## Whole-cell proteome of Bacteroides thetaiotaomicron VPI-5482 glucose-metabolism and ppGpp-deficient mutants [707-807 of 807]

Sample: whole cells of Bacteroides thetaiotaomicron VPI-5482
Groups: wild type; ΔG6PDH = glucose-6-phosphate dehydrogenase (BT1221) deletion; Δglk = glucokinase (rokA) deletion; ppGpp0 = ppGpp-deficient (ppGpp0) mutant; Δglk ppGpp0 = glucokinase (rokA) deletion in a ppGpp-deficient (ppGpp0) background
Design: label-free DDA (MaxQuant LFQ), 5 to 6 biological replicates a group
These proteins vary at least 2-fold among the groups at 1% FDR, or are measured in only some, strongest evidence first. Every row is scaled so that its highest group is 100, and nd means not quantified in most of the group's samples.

| gene name | protein | wild type | ΔG6PDH | Δglk | ppGpp0 | Δglk ppGpp0 |
| --- | --- | --- | --- | --- | --- | --- |
| BT_4324 | Plug domain-containing protein | 43 | nd | 100 | nd | 75 |
| BT_4212 | Putative LemA protein | 56 | 100 | 63 | 62 | 38 |
| BT_2400 | DNA-3-methyladenine glycosylase I | 69 | 80 | 42 | 100 | 51 |
| BT_4189 | Gliding motility lipoprotein GldB | 76 | 66 | 100 | 41 | 78 |
| BT_2269 | SusD homolog | 100 | 72 | 77 | 60 | 44 |
| BT_1101 | Putative sodium/proton antiporter | 73 | 37 | 100 | 52 | 67 |
| BT_3977 | TonB-dependent receptor domain protein | 100 | 98 | 87 | 75 | 39 |
| rpsU | 30S ribosomal protein S21 | 59 | 100 | 78 | 82 | 38 |
| BT_1501 | Major outer membrane protein OmpA | 29 | nd | 100 | nd | 43 |
| BT_1464 | Putative acetyltransferase, (GNAT) family | 68 | 55 | 100 | 50 | 86 |
| BT_0319 | SusD/RagB family nutrient-binding outer membrane lipoprotein | 92 | nd | 100 | 100 | 46 |
| BT_1084 | DUF4923 domain-containing protein | 97 | 73 | 49 | 100 | 64 |
| BT_3236 | DUF4987 domain-containing protein | 100 | nd | 66 | 76 | 39 |
| BT_4526 | Metallophosphoesterase | 28 | nd | nd | 100 | nd |
| glaA | Alpha-1,3-galactosidase A | 40 | 75 | 100 | nd | 88 |
| BT_0902 | DNA-binding protein | 100 | 43 | 42 | 62 | 40 |
| BT_0241 | DUF3244 domain-containing protein | nd | nd | 40 | 24 | 100 |
| BT_1773 | SusD homolog | 22 | 100 | nd | 39 | nd |
| BT_1507 | DUF4988 domain-containing protein | 37 | 61 | 100 | 57 | 43 |
| mscL | Large-conductance mechanosensitive channel | 56 | 100 | 100 | 54 | 49 |
| BT_1851 | TPR-repeat-containing protein | 48 | 100 | 93 | 60 | 77 |
| BT_2741 | Sigma-54 modulation protein | 78 | 87 | 53 | 100 | 46 |
| BT_3067 | Quinoprotein amine dehydrogenase | 85 | 78 | 48 | 100 | 56 |
| BT_1179 | Glycosyltransferase, family 8 | nd | nd | 100 | 48 | 89 |
| BT_3740 | Fib_succ_major domain-containing protein | 61 | 45 | nd | 100 | 48 |
| BT_1727 | Putative transmembrane sensor | 100 | 78 | 49 | 79 | 60 |
| BT_0765 | Putative protease | 49 | nd | 100 | 36 | 81 |
| BT_3654 | Beta-galactosidase | 47 | nd | 60 | 44 | 100 |
| rpmB | Large ribosomal subunit protein bL28 | 85 | 91 | 48 | 100 | 58 |
| BT_4105 | Hexuronate transporter | 72 | 48 | 81 | 75 | 100 |
| BT_4299 | Putative cell surface protein | nd | nd | 60 | nd | 100 |
| rpmG | Large ribosomal subunit protein bL33 | 100 | 82 | 50 | 84 | 48 |
| BT_2246 | RyR domain-containing protein | 46 | nd | 84 | 53 | 100 |
| rplO | Large ribosomal subunit protein uL15 | 81 | 93 | 59 | 100 | 46 |
| BT_3188 | Secreted protein | 100 | nd | 45 | nd | 49 |
| BT_3443 | YqeY-like protein | 81 | 100 | 92 | 83 | 47 |
| rpmC | Large ribosomal subunit protein uL29 | 75 | 85 | 60 | 100 | 33 |
| BT_0764 | DUF5097 domain-containing protein | 38 | nd | 79 | nd | 100 |
| susC | TonB-dependent receptor SusC | 100 | 49 | 80 | 77 | 79 |
| rplR | Large ribosomal subunit protein uL18 | 78 | 66 | 46 | 100 | 67 |
| BT_3398 | Putative lipoprotein | 100 | 42 | 64 | 83 | 60 |
| BT_3183 | DUF4884 domain-containing protein | 100 | 44 | 79 | 82 | 85 |
| BT_1688 | Biotin carboxyl carrier protein (BCCP) | 79 | 50 | 78 | 100 | 80 |
| BT_2271 | Haloacid dehalogenase-like hydrolase | 56 | 100 | 99 | 47 | nd |
| BT_1194 | Outer membrane protein, OmpA family | 49 | 100 | 81 | 60 | 75 |
| BT_1510 | Rpn family recombination-promoting nuclease/putative transposase | 47 | 99 | 100 | 77 | 76 |
| BT_3293 | Beta-galactosidase (EC 3.2.1.23) (Lactase) | 87 | 50 | 88 | 80 | 100 |
| BT_4128 | Putative Sua5/yciO/yrdC family protein | 100 | 86 | 86 | 66 | 46 |
| dnaA | Chromosomal replication initiator protein DnaA | 95 | nd | 100 | 43 | 72 |
| BT_2173 | SusD homolog | 93 | 41 | 80 | 100 | 73 |
| BT_3761 | GNAT family N-acetyltransferase | 73 | nd | 43 | 100 | 39 |
| BT_1751 | Glycine betaine transport ATP-binding protein | 72 | 100 | nd | 73 | 50 |
| BT_1046 | SusC homolog | 76 | nd | 66 | 38 | 100 |
| BT_4596 | DUF4968 domain-containing protein | 88 | 46 | nd | 87 | 100 |
| rplW | 50S ribosomal protein L23 | 80 | 79 | 49 | 100 | 54 |
| BT_1400 | Putative hydrolase | 100 | 50 | 70 | 79 | 74 |
| BT_1035 | Coagulation factor 5/8 type, C-terminal | 55 | 62 | 100 | 40 | 77 |
| BT_1613 | Outer membrane chaperone Skp (OmpH) | 84 | 49 | 56 | 100 | 69 |
| BT_2502 | DUF3300 domain-containing protein | 46 | 100 | 71 | 75 | 62 |
| groES | Co-chaperonin GroES | 48 | 75 | 72 | 100 | 42 |
| BT_2451 | Putative pyrogenic exotoxin B | nd | nd | 100 | nd | 38 |
| BT_3009 | Beta-glucosidase (Gentiobiase) | 45 | nd | 92 | nd | 100 |
| rplL | Large ribosomal subunit protein bL12 | 69 | 83 | 53 | 100 | 48 |
| BT_3724 | Cationic outer membrane protein | 62 | 82 | 100 | 70 | 44 |
| BT_2577 | Peptidase, trypsin-like serine and cysteine | 51 | 100 | 96 | 49 | 59 |
| BT_1233 | DUF3845 domain-containing protein | 69 | 100 | 65 | 72 | 50 |
| BT_2052 | Putative membrane protein | 100 | 48 | 74 | 93 | 62 |
| BT_p548224 | Winged helix-turn-helix domain-containing protein | 47 | 45 | 63 | 100 | 81 |
| BT_0631a | Winged helix-turn-helix domain-containing protein | 89 | 91 | 88 | 100 | 45 |
| BT_2182 | DUF1349 domain-containing protein | 71 | 49 | 66 | 81 | 100 |
| BT_4091 | Sialic acid-specific 9-O-acetylesterase | 50 | 61 | 61 | 56 | 100 |
| susF | Outer membrane protein SusF | 100 | 48 | 74 | 63 | 76 |
| BT_2830 | DNA-binding protein HU-beta | 65 | 49 | 100 | 65 | 64 |
| BT_0867 | SusC homolog | nd | nd | 98 | 49 | 100 |
| BT_0542 | tRNA/rRNA methyltransferase, SpoU-like protein | 50 | 100 | 83 | 48 | 44 |
| rnfD | Ion-translocating oxidoreductase complex subunit D (EC 7.-.-.-) (Rnf electron transport complex subunit D) | 100 | 50 | 54 | 80 | 82 |
| BT_4178 | Two-component system sensor histidine kinase/response regulator, hybrid (One-component system) | 57 | nd | 61 | 43 | 100 |
| BT_p548229 | Fimbrillin family protein | 100 | 45 | 86 | 69 | 82 |
| BT_3259 | DUF3836 domain-containing protein | 60 | 43 | nd | 100 | nd |
| BT_0382 | Capsular polysaccharide biosynthesis protein Cps4K | 84 | 100 | 85 | 50 | 55 |
| BT_1312 | Serine protease | 47 | 100 | 81 | 83 | 72 |
| BT_2773 | Forkhead-associated protein-like protein | 49 | 60 | 100 | 51 | 52 |
| BT_0368 | Alpha-L-arabinofuranosidase A | 67 | nd | 85 | 48 | 100 |
| BT_0383 | Putative UDP-N-acetylglucosamine 2-epimerase | 74 | 100 | 71 | 49 | 63 |
| BT_3555 | Putative membrane protein | nd | 100 | nd | 48 | nd |
| BT_0786 | Putative integral membrane protein | nd | 100 | 98 | nd | 59 |
| BT_p548221 | PepSY_like domain-containing protein | nd | 83 | nd | 100 | 45 |
| BT_1557 | DUF4943 domain-containing protein | nd | nd | 100 | nd | 57 |
| BT_4176 | Glycoside hydrolase family 88 protein | nd | nd | 100 | nd | 60 |
| BT_3739 | Na+/dicarboxylate or sulfate symporter | 50 | nd | 86 | nd | 100 |
| BT_2463 | RNA polymerase ECF-type sigma factor | 100 | 76 | 71 | nd | 70 |
| BT_3296 | SusD homolog | nd | nd | 62 | nd | 100 |
| BT_4512 | Putative zinc-type alcohol dehydrogenase | 100 | nd | nd | 91 | 59 |
| BT_3025 | SusD homolog | nd | nd | 68 | nd | 100 |
| BT_0772 | Putative lipoprotein | nd | 100 | 78 | nd | 90 |
| BT_4660 | SusC homolog | 95 | nd | nd | 100 | 79 |
| BT_3583 | Putative dehydrogenase | 75 | nd | 65 | 89 | 100 |
| BT_1047 | SusD homolog | 74 | nd | 86 | 72 | 100 |
| BT_3006 | Regulator of chromosome condensation, RCC1 | 78 | nd | 100 | nd | 92 |
| BT_3951 | Transcriptional regulator | 91 | nd | 97 | nd | 100 |
| BT_0150 | Putative ferric aerobactin receptor | 100 | nd | nd | 96 | nd |